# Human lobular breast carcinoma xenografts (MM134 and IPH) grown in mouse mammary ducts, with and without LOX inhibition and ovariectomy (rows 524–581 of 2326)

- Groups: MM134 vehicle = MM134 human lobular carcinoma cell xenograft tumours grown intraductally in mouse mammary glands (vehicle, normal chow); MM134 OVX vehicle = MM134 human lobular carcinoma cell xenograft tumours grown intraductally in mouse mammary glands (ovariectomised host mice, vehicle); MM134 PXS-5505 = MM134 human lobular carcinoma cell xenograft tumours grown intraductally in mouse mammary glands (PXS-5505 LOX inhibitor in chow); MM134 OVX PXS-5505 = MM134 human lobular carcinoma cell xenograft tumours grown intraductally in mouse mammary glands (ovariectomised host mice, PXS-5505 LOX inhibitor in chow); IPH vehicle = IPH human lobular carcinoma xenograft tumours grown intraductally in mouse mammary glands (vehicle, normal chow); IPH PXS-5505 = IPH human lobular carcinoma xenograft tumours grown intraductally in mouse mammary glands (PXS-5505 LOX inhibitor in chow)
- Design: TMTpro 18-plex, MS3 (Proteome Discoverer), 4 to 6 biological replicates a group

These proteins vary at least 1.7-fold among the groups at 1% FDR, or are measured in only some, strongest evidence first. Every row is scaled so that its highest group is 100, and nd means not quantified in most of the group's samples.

Gene,Accession,Organism,MM134 vehicle,MM134 OVX vehicle,MM134 PXS-5505,MM134 OVX PXS-5505,IPH vehicle,IPH PXS-5505
ETNK2,Q9NVF9,Homo sapiens,100,88,93,79,36,25
SFXN3,Q9BWM7,Homo sapiens,91,100,78,94,26,26
GOLM2,Q6P4E1,Homo sapiens,35,25,22,27,91,100
AP3B1,O00203,Homo sapiens,27,27,27,25,100,82
DIP2B,Q9P265,Homo sapiens,31,26,36,31,100,84
ENTPD6,O75354,Homo sapiens,37,29,33,34,100,97
NUDT16L1,Q9BRJ7,Homo sapiens,100,88,85,95,28,27
Hdac1,O09106,Mus musculus,96,100,98,94,40,35
ACOT8,O14734,Homo sapiens,26,26,27,30,100,88
GGT1,P19440,Homo sapiens,96,100,78,95,29,29
TATDN3,Q17R31,Homo sapiens,88,100,86,98,36,32
MYL6B,P14649,Homo sapiens,100,92,75,90,30,31
INPPL1,O15357,Homo sapiens,31,31,27,30,100,74
CROCC,Q5TZA2,Homo sapiens,100,87,92,96,39,34
PIGU,Q9H490,Homo sapiens,23,24,28,22,100,95
ARHGEF5,Q12774,Homo sapiens,21,21,21,18,100,88
SAMD9L,Q8IVG5,Homo sapiens,18,18,16,23,71,100
YBX2,Q9Y2T7,Homo sapiens,52,28,44,22,100,94
INPP5J,Q15735,Homo sapiens,97,100,66,84,25,23
DFFA,O00273,Homo sapiens,100,80,87,78,36,34
HINT2,Q9BX68,Homo sapiens,100,83,77,73,29,28
PRDX3,P30048,Homo sapiens,84,100,79,89,34,30
PDXP,Q96GD0,Homo sapiens,99,97,81,100,32,25
DOHH,Q9BU89,Homo sapiens,38,30,32,33,95,100
FUBP1,Q96AE4,Homo sapiens,100,91,93,98,33,33
IRX5,P78411,Homo sapiens,100,71,67,59,23,30
FADD,Q13158,Homo sapiens,86,91,97,100,22,27
PPME1,Q9Y570,Homo sapiens,100,84,74,85,29,27
NSF,P46459,Homo sapiens,30,34,32,36,100,80
TBL1XR1,Q9BZK7,Homo sapiens,92,93,89,100,31,30
ITPR3,Q14573,Homo sapiens,25,28,25,26,100,93
MLPH,Q9BV36,Homo sapiens,30,23,26,23,100,87
DNAJC21,Q5F1R6,Homo sapiens,44,34,36,37,100,98
TMEM134,Q9H6X4,Homo sapiens,100,88,65,86,22,24
SEL1L,Q9UBV2,Homo sapiens,38,31,33,33,100,92
WFS1,O76024,Homo sapiens,20,23,22,20,93,100
AACS,Q86V21,Homo sapiens,28,30,29,28,100,77
YIPF3,Q9GZM5,Homo sapiens,35,32,29,31,100,90
GRB2,P62993,Homo sapiens,100,88,92,93,32,34
NASP,P49321,Homo sapiens,100,49,87,45,27,27
RAD1,O60671,Homo sapiens,100,100,75,89,32,28
ACOX3,O15254,Homo sapiens,26,26,23,25,100,90
PMVK,Q15126,Homo sapiens,85,100,90,98,35,31
TMEM205,Q6UW68,Homo sapiens,30,21,20,19,100,73
TAP2,Q03519,Homo sapiens,25,24,27,25,100,90
TERF2IP,Q9NYB0,Homo sapiens,100,82,81,90,34,36
ARK2N,Q96B23,Homo sapiens,100,79,70,80,30,34
MACROD2,A1Z1Q3,Homo sapiens,100,89,82,84,31,25
FTH1,P02794,Homo sapiens,69,83,75,100,36,24
ALAD,P13716,Homo sapiens,82,98,80,100,34,30
TIAL1,Q01085,Homo sapiens,100,92,99,91,37,37
ABHD10,Q9NUJ1,Homo sapiens,36,33,30,38,100,93
UROD,P06132,Homo sapiens,100,66,85,69,25,22
PYGL,P06737,Homo sapiens,100,45,74,51,20,22
Pdcd11,Q6NS46,Mus musculus,90,64,100,74,23,20
C4A,P0C0L4,Homo sapiens,39,32,32,32,87,100
SNX3,O60493,Homo sapiens,29,32,30,31,98,100
SYTL1,Q8IYJ3,Homo sapiens,100,90,86,81,32,30